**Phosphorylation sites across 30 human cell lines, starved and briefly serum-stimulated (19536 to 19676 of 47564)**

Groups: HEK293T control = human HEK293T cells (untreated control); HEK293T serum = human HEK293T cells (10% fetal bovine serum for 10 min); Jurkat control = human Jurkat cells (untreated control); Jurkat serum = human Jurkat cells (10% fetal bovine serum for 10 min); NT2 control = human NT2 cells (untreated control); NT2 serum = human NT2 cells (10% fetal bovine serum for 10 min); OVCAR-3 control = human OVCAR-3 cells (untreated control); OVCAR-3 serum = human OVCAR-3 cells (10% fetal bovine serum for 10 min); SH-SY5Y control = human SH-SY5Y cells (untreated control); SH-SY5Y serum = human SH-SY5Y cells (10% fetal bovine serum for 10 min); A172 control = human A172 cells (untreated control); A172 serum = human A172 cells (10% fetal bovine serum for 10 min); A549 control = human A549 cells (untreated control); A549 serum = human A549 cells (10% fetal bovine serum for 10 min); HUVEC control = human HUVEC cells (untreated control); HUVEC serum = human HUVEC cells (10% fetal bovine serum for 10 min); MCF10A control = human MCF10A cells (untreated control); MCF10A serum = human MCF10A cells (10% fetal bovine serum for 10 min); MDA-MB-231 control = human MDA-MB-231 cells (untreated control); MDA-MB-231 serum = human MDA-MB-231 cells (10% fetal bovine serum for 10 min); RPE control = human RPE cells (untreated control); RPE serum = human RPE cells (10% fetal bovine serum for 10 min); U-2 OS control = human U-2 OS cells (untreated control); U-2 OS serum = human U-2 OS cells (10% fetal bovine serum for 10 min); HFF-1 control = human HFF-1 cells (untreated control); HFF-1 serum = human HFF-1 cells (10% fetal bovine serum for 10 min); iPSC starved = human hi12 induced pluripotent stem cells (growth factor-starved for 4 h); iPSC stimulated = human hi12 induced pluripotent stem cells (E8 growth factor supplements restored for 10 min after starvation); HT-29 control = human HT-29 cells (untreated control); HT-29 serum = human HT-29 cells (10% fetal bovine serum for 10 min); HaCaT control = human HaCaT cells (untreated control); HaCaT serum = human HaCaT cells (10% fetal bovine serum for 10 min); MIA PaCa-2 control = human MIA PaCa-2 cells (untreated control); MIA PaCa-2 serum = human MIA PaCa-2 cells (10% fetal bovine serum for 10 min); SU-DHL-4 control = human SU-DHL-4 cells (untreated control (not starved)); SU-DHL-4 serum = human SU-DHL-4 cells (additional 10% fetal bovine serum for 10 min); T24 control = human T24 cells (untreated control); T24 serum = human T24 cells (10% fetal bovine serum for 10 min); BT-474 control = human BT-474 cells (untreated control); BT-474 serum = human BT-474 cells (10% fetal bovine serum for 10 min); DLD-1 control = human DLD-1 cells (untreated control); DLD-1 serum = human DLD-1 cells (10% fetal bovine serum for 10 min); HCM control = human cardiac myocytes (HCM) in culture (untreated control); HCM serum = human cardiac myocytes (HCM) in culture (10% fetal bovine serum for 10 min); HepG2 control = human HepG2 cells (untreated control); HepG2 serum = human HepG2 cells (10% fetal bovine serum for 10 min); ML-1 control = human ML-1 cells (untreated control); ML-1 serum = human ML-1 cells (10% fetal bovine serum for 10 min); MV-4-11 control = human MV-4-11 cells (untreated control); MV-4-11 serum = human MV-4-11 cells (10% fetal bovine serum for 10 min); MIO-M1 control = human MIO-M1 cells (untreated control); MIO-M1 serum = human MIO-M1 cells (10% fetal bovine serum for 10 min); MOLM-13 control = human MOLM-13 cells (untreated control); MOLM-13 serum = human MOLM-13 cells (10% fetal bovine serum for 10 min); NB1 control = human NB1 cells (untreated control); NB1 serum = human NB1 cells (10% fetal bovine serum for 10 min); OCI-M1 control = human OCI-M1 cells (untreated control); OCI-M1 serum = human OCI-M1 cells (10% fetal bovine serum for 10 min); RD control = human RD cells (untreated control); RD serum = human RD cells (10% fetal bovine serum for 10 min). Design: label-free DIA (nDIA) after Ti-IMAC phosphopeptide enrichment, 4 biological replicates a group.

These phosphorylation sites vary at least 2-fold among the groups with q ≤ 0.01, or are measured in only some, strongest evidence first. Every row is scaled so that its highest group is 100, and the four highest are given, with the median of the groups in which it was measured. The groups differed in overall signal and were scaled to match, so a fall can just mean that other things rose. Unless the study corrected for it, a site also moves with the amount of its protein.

Gene	Site	Protein id	Levels
H1-10	S2	Q92522	U-2 OS serum (100), SU-DHL-4 serum (98), SU-DHL-4 control (94), HepG2 control (91), median of 60 (32)
HDAC7	S109	Q8WUI4	OVCAR-3 serum (100), HUVEC serum (93), OVCAR-3 control (59), OCI-M1 control (57), median of 58 (22)
EPS8	S672	Q12929	ML-1 control (100), MDA-MB-231 control (54), T24 control (41), DLD-1 control (36), median of 30 (7)
UBTF	T201	P17480	OCI-M1 serum (100), OCI-M1 control (83), MOLM-13 serum (66), Jurkat serum (59), median of 60 (22)
ASXL2	S530	Q76L83	HT-29 serum (100), HT-29 control (89), HaCaT serum (79), HaCaT control (70), median of 60 (14)
PHLDB2	S934	Q86SQ0	RD serum (100), RD control (100), HCM serum (64), A172 serum (62), median of 46 (28)
HCK	Y411	P08631	MIA PaCa-2 control (100), MIA PaCa-2 serum (91), HaCaT control (70), SU-DHL-4 serum (60), median of 16 (39)
CUX2	S1155	O14529	SH-SY5Y serum (100), NB1 control (94), NB1 serum (94), SH-SY5Y control (74), median of 10 (5)
TIPIN	S222	Q9BVW5	NT2 serum (100), MV-4-11 control (80), RD control (69), iPSC starved (50), median of 32 (24)
NDC80	T344 and/or T350	O14777	T24 serum (100), HEK293T control (95), HEK293T serum (56), MOLM-13 control (52), median of 26 (28)
DROSHA	S357	Q9NRR4	Jurkat serum (100), Jurkat control (93), HEK293T serum (83), SH-SY5Y control (80), median of 56 (36)
MARK2	S631	Q7KZI7	NT2 control (100), OVCAR-3 control (77), BT-474 control (62), SH-SY5Y control (60), median of 60 (18)
NUP35	S66	Q8NFH5	iPSC starved (100), iPSC stimulated (91), Jurkat serum (84), Jurkat control (82), median of 56 (41)
PTK2	S716	Q05397	RPE serum (100), HFF-1 control (80), HepG2 serum (76), NB1 serum (57), median of 22 (10)
GOLGA5	T212	Q8TBA6	HCM serum (100), BT-474 serum (45), NB1 control (37), NB1 serum (33), median of 32 (10)
BRD4	S1083	O60885	Jurkat control (100), Jurkat serum (91), NT2 control (74), HEK293T control (70), median of 60 (30)
SALL2	S344	Q9Y467	iPSC stimulated (100), iPSC starved (87), NT2 control (43), NT2 serum (34), median of 12 (<1)
PI4K2A	S24	Q9BTU6	HCM control (100), MIA PaCa-2 serum (97), MIA PaCa-2 control (56), MIO-M1 control (32), median of 28 (11)
CCDC102A	S28	Q96A19	HCM control (100), SH-SY5Y control (80), SH-SY5Y serum (76), U-2 OS control (69), median of 58 (31)
NF2	S315	P35240	ML-1 control (100), ML-1 serum (92), OVCAR-3 control (53), OVCAR-3 serum (52), median of 24 (13)
PPP1R12C	S509	Q9BZL4	HCM serum (100), HFF-1 serum (89), A172 serum (60), A172 control (58), median of 60 (17)
USP14	S148	P54578	HUVEC serum (100), A549 control (49), ML-1 serum (47), A549 serum (35), median of 18 (7)
EIF5B	S214	O60841	Jurkat serum (100), MIA PaCa-2 serum (99), MIA PaCa-2 control (89), U-2 OS serum (89), median of 60 (38)
COIL	S94	P38432	iPSC stimulated (100), iPSC starved (78), NT2 control (70), NT2 serum (68), median of 14 (15)
GOLGA3	S1180	Q08378	HCM serum (100), HCM control (66), RD serum (65), RD control (57), median of 40 (14)
SBNO1	S693	A3KN83	MV-4-11 serum (100), MOLM-13 serum (79), MIA PaCa-2 control (76), A549 serum (74), median of 50 (32)
SLC1A4	S502	P43007	MV-4-11 serum (100), MV-4-11 control (93), MOLM-13 serum (41), MOLM-13 control (32), median of 14 (9)
KMT2C	S1987	Q8NEZ4	BT-474 control (100), BT-474 serum (87), SU-DHL-4 control (55), NB1 serum (32), median of 34 (11)
PRPF38B	S5	Q5VTL8	SU-DHL-4 control (100), SU-DHL-4 serum (83), MV-4-11 serum (77), MV-4-11 control (69), median of 60 (21)
PPP1R9A	S338	Q9ULJ8	A549 control (100), A549 serum (83), SH-SY5Y serum (75), iPSC stimulated (61), median of 34 (33)
AHCTF1	S2181	Q8WYP5	HaCaT control (100), HaCaT serum (92), SH-SY5Y control (80), SH-SY5Y serum (36), median of 52 (9)
ZNF687	S183	Q8N1G0	A172 serum (100), MIA PaCa-2 serum (100), MIA PaCa-2 control (91), iPSC stimulated (81), median of 60 (32)
EIF2AK2	S83	P19525	MIA PaCa-2 control (100), MIA PaCa-2 serum (93), HT-29 serum (92), HT-29 control (90), median of 60 (29)
ATXN10	S12	Q9UBB4	T24 control (100), HaCaT control (88), HEK293T control (85), HaCaT serum (83), median of 60 (35)
NUP93	S669	Q8N1F7	SU-DHL-4 control (100), HaCaT control (98), SU-DHL-4 serum (88), MOLM-13 serum (63), median of 42 (27)
CRTC1	S139	Q6UUV9	MV-4-11 serum (100), MV-4-11 control (74), MOLM-13 serum (23), RD serum (21), median of 36 (10)
TJAP1	S545	Q5JTD0	HFF-1 serum (100), HFF-1 control (100), MCF10A control (67), MCF10A serum (53), median of 60 (27)
TNKS1BP1	S494	Q9C0C2	HFF-1 control (100), MCF10A control (93), HaCaT control (85), iPSC starved (62), median of 60 (16)
SLC12A7	S40	Q9Y666	U-2 OS serum (100), U-2 OS control (90), A549 control (56), A549 serum (53), median of 34 (21)
DMTN	S303	Q08495	OCI-M1 serum (100), A549 serum (98), MCF10A serum (93), HepG2 serum (93), median of 16 (33)
SYMPK	S547	Q92797	MOLM-13 serum (100), MOLM-13 control (93), OCI-M1 control (50), OCI-M1 serum (43), median of 24 (10)
ZNF628	S264	Q5EBL2	HT-29 control (100), RPE serum (73), RPE control (72), HT-29 serum (72), median of 60 (34)
BCL9	T139	O00512	NB1 control (100), NB1 serum (90), SH-SY5Y control (82), RD control (80), median of 28 (12)
UBE2E2	S11	Q96LR5	OVCAR-3 serum (100), NT2 control (56), OVCAR-3 control (23), HEK293T control (10), median of 18 (4)
DIP2B	S167	Q9P265	HepG2 serum (100), HepG2 control (87), HUVEC control (43), HaCaT serum (43), median of 38 (13)
SHANK1	S1382	Q9Y566	NB1 control (100), NB1 serum (82), MOLM-13 control (81), MOLM-13 serum (66), median of 12 (22)
ZNF280D	S104	Q6N043	RPE serum (100), DLD-1 serum (86), MCF10A serum (82), T24 serum (69), median of 58 (25)
STON2	S302	Q8WXE9	OVCAR-3 control (100), OVCAR-3 serum (84), MIO-M1 serum (60), MIO-M1 control (33), median of 6 (33)
BCL6	S260	P41182	SU-DHL-4 serum (100), SU-DHL-4 control (99), HepG2 serum (13), HT-29 control (10), median of 10 (8)
PIK3R6	S358	Q5UE93	MV-4-11 control (100), MV-4-11 serum (100), MOLM-13 control (51), MOLM-13 serum (50), median of 8 (5)
EIF3G	S189	O75821	MV-4-11 control (100), MV-4-11 serum (98), OCI-M1 control (33), HaCaT serum (29), median of 24 (7)
TPI1	S195	P60174	ML-1 control (100), ML-1 serum (97), HepG2 control (67), MV-4-11 serum (61), median of 58 (33)
BRPF1	S75	P55201	Jurkat serum (100), SU-DHL-4 control (99), Jurkat control (93), OCI-M1 control (66), median of 60 (18)
CHAMP1	S173	Q96JM3	HepG2 serum (100), MOLM-13 serum (100), MV-4-11 serum (92), MOLM-13 control (81), median of 60 (31)
PHACTR4	S464	Q8IZ21	ML-1 serum (100), DLD-1 serum (83), ML-1 control (79), DLD-1 control (65), median of 60 (30)
KIF20B	S1715	Q96Q89	HEK293T control (100), BT-474 control (87), HEK293T serum (72), DLD-1 control (39), median of 30 (13)
KIF13A	S1454	Q9H1H9	MIO-M1 control (100), OVCAR-3 control (98), BT-474 control (83), A549 control (52), median of 48 (9)
UBR7	S265	Q8N806	Jurkat control (100), Jurkat serum (51), SU-DHL-4 serum (28), SU-DHL-4 control (21), median of 18 (6)
KIAA1217	S505	Q5T5P2	HaCaT control (100), MCF10A control (83), HepG2 control (60), BT-474 control (57), median of 34 (16)
SMURF1	S233	Q9HCE7	A549 control (100), A549 serum (84), iPSC starved (55), HepG2 serum (43), median of 34 (16)
FOXO4	S241	P98177	iPSC stimulated (100), iPSC starved (96), HEK293T control (36), HEK293T serum (27), median of 8 (25)
ACBD5	S418	Q5T8D3	OCI-M1 serum (100), OCI-M1 control (90), T24 serum (63), T24 control (62), median of 24 (18)
COIL	S105	P38432	iPSC stimulated (100), iPSC starved (73), OVCAR-3 control (31), HEK293T serum (31), median of 10 (7)
PCM1	S68	Q15154	OVCAR-3 control (100), OVCAR-3 serum (89), SH-SY5Y serum (80), SH-SY5Y control (74), median of 48 (15)
EPB41	T559	P11171	Jurkat control (100), Jurkat serum (92), NT2 control (3), iPSC starved (3), median of 10 (2)
LMO7	S322	Q8WWI1	HFF-1 serum (100), HFF-1 control (70), MIO-M1 serum (40), HCM serum (36), median of 18 (12)
SNX3	S72	O60493	MOLM-13 control (100), MOLM-13 serum (99), HFF-1 serum (83), ML-1 serum (79), median of 60 (23)
MYADM	S22	Q96S97	ML-1 control (100), ML-1 serum (99), HepG2 control (59), MOLM-13 serum (41), median of 28 (12)
WDR46	S433	O15213	OCI-M1 control (100), OCI-M1 serum (82), MIA PaCa-2 control (64), MOLM-13 serum (44), median of 24 (14)
NAV3	S1487	Q8IVL0	HFF-1 control (100), RD control (66), RD serum (53), A172 control (44), median of 18 (2)
RERE	S642	Q9P2R6	SU-DHL-4 control (100), SU-DHL-4 serum (91), HaCaT control (47), HT-29 serum (36), median of 24 (13)
MYBBP1A	S1303	Q9BQG0	HEK293T control (100), HEK293T serum (95), OVCAR-3 control (55), MDA-MB-231 serum (43), median of 40 (19)
PLEKHG1	S1061	Q9ULL1	OVCAR-3 serum (100), OVCAR-3 control (100), SU-DHL-4 serum (30), U-2 OS serum (22), median of 18 (5)
TENT4B	S484	Q8NDF8	HCM serum (100), T24 serum (64), MIA PaCa-2 serum (57), NT2 control (54), median of 50 (19)
SEMA6C	S650	Q9H3T2	HUVEC serum (100), HUVEC control (94), RD control (42), RD serum (39), median of 14 (9)
SURF6	S206	O75683	HaCaT control (100), HaCaT serum (82), Jurkat control (32), MIA PaCa-2 control (24), median of 20 (11)
EP300	S1726	Q09472	iPSC starved (100), iPSC stimulated (99), U-2 OS serum (57), U-2 OS control (56), median of 60 (25)
CEP85	S417	Q6P2H3	MOLM-13 serum (100), MV-4-11 serum (84), MOLM-13 control (78), OCI-M1 serum (62), median of 12 (51)
KANSL3	S773	Q9P2N6	MV-4-11 serum (100), MV-4-11 control (97), NB1 serum (91), SH-SY5Y control (88), median of 60 (31)
PCNT	S1245	O95613	MV-4-11 serum (100), MV-4-11 control (99), MOLM-13 control (91), MOLM-13 serum (79), median of 16 (17)
BAZ2A	S1207	Q9UIF9	DLD-1 control (100), Jurkat serum (96), SU-DHL-4 control (96), SU-DHL-4 serum (91), median of 58 (35)
ANKRD11	S276	Q6UB99	Jurkat control (100), Jurkat serum (91), SH-SY5Y control (89), SH-SY5Y serum (81), median of 60 (35)
TSHZ2	S332	Q9NRE2	NB1 serum (100), NB1 control (94), OVCAR-3 control (51), OVCAR-3 serum (39), median of 14 (9)
MCM3AP	S1926	O60318	SH-SY5Y control (100), NT2 control (91), SH-SY5Y serum (89), NT2 serum (76), median of 58 (36)
AFF4	T332	Q9UHB7	ML-1 serum (100), MIO-M1 serum (31), HUVEC serum (29), OVCAR-3 serum (26), median of 24 (5)
TP53BP1	S639	Q12888	RPE serum (100), U-2 OS serum (98), U-2 OS control (80), SU-DHL-4 serum (62), median of 36 (25)
KDM1A	T104	O60341	iPSC starved (100), iPSC stimulated (86), SH-SY5Y control (71), SH-SY5Y serum (57), median of 54 (16)
PPP1R10	S313	Q96QC0	MOLM-13 control (100), ML-1 serum (87), T24 control (84), NB1 control (77), median of 60 (35)
IRS4	S431	O14654	HEK293T control (100), HEK293T serum (98), Jurkat control (<1), Jurkat serum (<1)
SCFD1	S504	Q8WVM8	ML-1 serum (100), MDA-MB-231 serum (28), ML-1 control (18), HaCaT serum (12), median of 22 (2)
ZNRF2	S135	Q8NHG8	HT-29 serum (100), SU-DHL-4 control (92), HT-29 control (90), HaCaT control (90), median of 60 (44)
SF3B2	S309	Q13435	SU-DHL-4 serum (100), Jurkat serum (79), A549 control (78), Jurkat control (69), median of 60 (34)
OSBPL6	S290	Q9BZF3	NB1 control (100), NB1 serum (92), MCF10A control (17), NT2 serum (12), median of 20 (5)
HSPA8	Y431	P11142	DLD-1 control (100), SH-SY5Y serum (89), U-2 OS serum (75), SH-SY5Y control (69), median of 38 (26)
PPARGC1B	S384	Q86YN6	HaCaT control (100), HaCaT serum (77), MOLM-13 control (75), MOLM-13 serum (72), median of 34 (19)
ASXL2	S600	Q76L83	OVCAR-3 control (100), BT-474 control (87), OVCAR-3 serum (78), HT-29 serum (77), median of 60 (34)
HERC1	S133	Q15751	SU-DHL-4 control (100), HaCaT control (94), HaCaT serum (72), NB1 serum (69), median of 60 (28)
SLAIN2	S160	Q9P270	OCI-M1 serum (100), OCI-M1 control (99), Jurkat serum (94), U-2 OS control (84), median of 28 (34)
KCNB2	S461	Q92953	HEK293T control (100), HEK293T serum (21), HFF-1 control (20), HFF-1 serum (2), median of 8 (2)
CENPC	T734	Q03188	BT-474 control (100), T24 control (98), BT-474 serum (88), MIO-M1 control (79), median of 58 (43)
ZC3H4	S1269	Q9UPT8	SH-SY5Y control (100), SU-DHL-4 control (99), SU-DHL-4 serum (98), NT2 control (78), median of 60 (28)
CBLL1	S201	Q75N03	MIO-M1 serum (100), SU-DHL-4 serum (91), T24 serum (86), SU-DHL-4 control (72), median of 60 (27)
EPRS1	S1473	P07814	HCM serum (100), HCM control (97), SU-DHL-4 serum (50), MCF10A control (50), median of 60 (17)
RTN4	S7	Q9NQC3	HCM serum (100), MDA-MB-231 serum (93), U-2 OS serum (91), OVCAR-3 serum (76), median of 56 (34)
PUM2	S102	Q8TB72	Jurkat serum (100), BT-474 control (96), A172 control (80), Jurkat control (78), median of 60 (40)
FAT4	S4755	Q6V0I7	MIO-M1 control (100), HUVEC control (73), ML-1 control (43), MIO-M1 serum (41), median of 26 (10)
KMT2D	S1798	O14686	OCI-M1 control (100), OCI-M1 serum (77), NT2 control (68), NT2 serum (66), median of 28 (15)
SPICE1	T235	Q8N0Z3	HT-29 control (100), HT-29 serum (97), OVCAR-3 control (71), A172 control (67), median of 60 (33)
RAB13	Y5	P51153	SH-SY5Y serum (100), SH-SY5Y control (97), BT-474 serum (55), BT-474 control (49), median of 12 (18)
WDR44	S96	Q5JSH3	HUVEC control (100), HUVEC serum (91), HFF-1 control (80), HFF-1 serum (66), median of 60 (19)
NCF4	S299	Q15080	MV-4-11 serum (100), MV-4-11 control (88), MOLM-13 serum (62), MOLM-13 control (62), median of 8 (16)
SYNPO	S232	Q8N3V7	SH-SY5Y control (100), SH-SY5Y serum (94), MIO-M1 serum (35), MIO-M1 control (34), median of 14 (6)
ARID3B	S165	Q8IVW6	iPSC starved (100), iPSC stimulated (95), NT2 serum (51), NT2 control (50), median of 14 (12)
LBH	S34	Q53QV2	NB1 control (100), NB1 serum (88), U-2 OS control (56), U-2 OS serum (41), median of 20 (17)
STRIP2	S788	Q9ULQ0	RD control (100), RD serum (94), DLD-1 control (75), DLD-1 serum (51), median of 28 (11)
PHB2	S105	Q99623	HepG2 control (100), HepG2 serum (78), DLD-1 control (74), DLD-1 serum (66), median of 36 (17)
DOCK9	S1186	Q9BZ29	HUVEC control (100), HUVEC serum (83), ML-1 control (54), ML-1 serum (47), median of 24 (18)
PACS1	S495	Q6VY07	HaCaT control (100), T24 control (95), SU-DHL-4 control (63), SU-DHL-4 serum (58), median of 18 (25)
CAPG	S15	P40121	HFF-1 serum (100), Jurkat control (78), HT-29 serum (53), HaCaT serum (42), median of 20 (28)
MARK2	S43	Q7KZI7	HaCaT control (100), HaCaT serum (93), MCF10A control (69), BT-474 serum (53), median of 32 (12)
UGGT1	T1329	Q9NYU2	HepG2 serum (100), HT-29 serum (69), HT-29 control (49), HepG2 control (39), median of 6 (39)
MKI67	T2207	P46013	MIA PaCa-2 serum (100), NB1 serum (72), MDA-MB-231 serum (71), A549 serum (65), median of 12 (6)
AHDC1	S596	Q5TGY3	ML-1 serum (100), MIO-M1 serum (92), HCM serum (91), ML-1 control (90), median of 60 (34)
SRRM2	S297	Q9UQ35	HEK293T control (100), HEK293T serum (68), HUVEC control (56), A172 control (55), median of 60 (25)
SRRM2	S295	Q9UQ35	HEK293T control (100), HEK293T serum (68), HUVEC control (56), A172 control (55), median of 60 (25)
NCOA2	S29	Q15596	OVCAR-3 control (100), HT-29 control (95), HT-29 serum (92), OVCAR-3 serum (87), median of 60 (21)
TENM4	T178	Q6N022	NB1 control (100), SH-SY5Y control (82), SH-SY5Y serum (27), NB1 serum (24), median of 10 (5)
MEPCE	T291	Q7L2J0	HT-29 control (100), HCM control (100), RPE serum (88), RPE control (85), median of 60 (39)
EIF4H	S150	Q15056	DLD-1 control (100), HCM control (55), DLD-1 serum (49), RD serum (47), median of 42 (10)
MAP7D1	S469	Q3KQU3	MIO-M1 serum (100), HUVEC control (96), HFF-1 control (91), HUVEC serum (91), median of 60 (29)
CTNND1	S862	O60716	OVCAR-3 control (100), MIO-M1 serum (99), HaCaT serum (97), OVCAR-3 serum (55), median of 14 (3)
AXL	Y866	P30530	MIO-M1 serum (100), MIO-M1 control (82), RPE control (77), HCM control (72), median of 30 (14)
KDM4C	S625	Q9H3R0	OCI-M1 control (100), OCI-M1 serum (85), DLD-1 control (10), DLD-1 serum (8), median of 12 (3)
LARP6	S372	Q9BRS8	RPE control (100), MIO-M1 control (62), MIA PaCa-2 control (27), A549 control (25), median of 10 (10)
RANBP2	S21	P49792	SU-DHL-4 control (100), SU-DHL-4 serum (89), HepG2 serum (65), HepG2 control (61), median of 58 (31)
RSRP1	S12	Q9BUV0	NT2 control (100), U-2 OS serum (100), NT2 serum (91), MOLM-13 serum (87), median of 26 (45)
MAST2	S204	Q6P0Q8	MIO-M1 serum (100), RPE serum (70), HUVEC serum (64), ML-1 serum (62), median of 24 (9)
OTUD7B	T65	Q6GQQ9	NB1 serum (100), SH-SY5Y control (77), NB1 control (74), NT2 serum (56), median of 44 (13)
CLASP1	S1091	Q7Z460	SH-SY5Y control (100), SH-SY5Y serum (99), HFF-1 control (83), A172 control (75), median of 60 (28)
SF3B1	T227	O75533	iPSC stimulated (100), RPE serum (93), U-2 OS control (79), MDA-MB-231 serum (75), median of 60 (36)
ANLN	S102	Q9NQW6	RD control (100), MIO-M1 control (98), U-2 OS control (96), U-2 OS serum (85), median of 52 (22)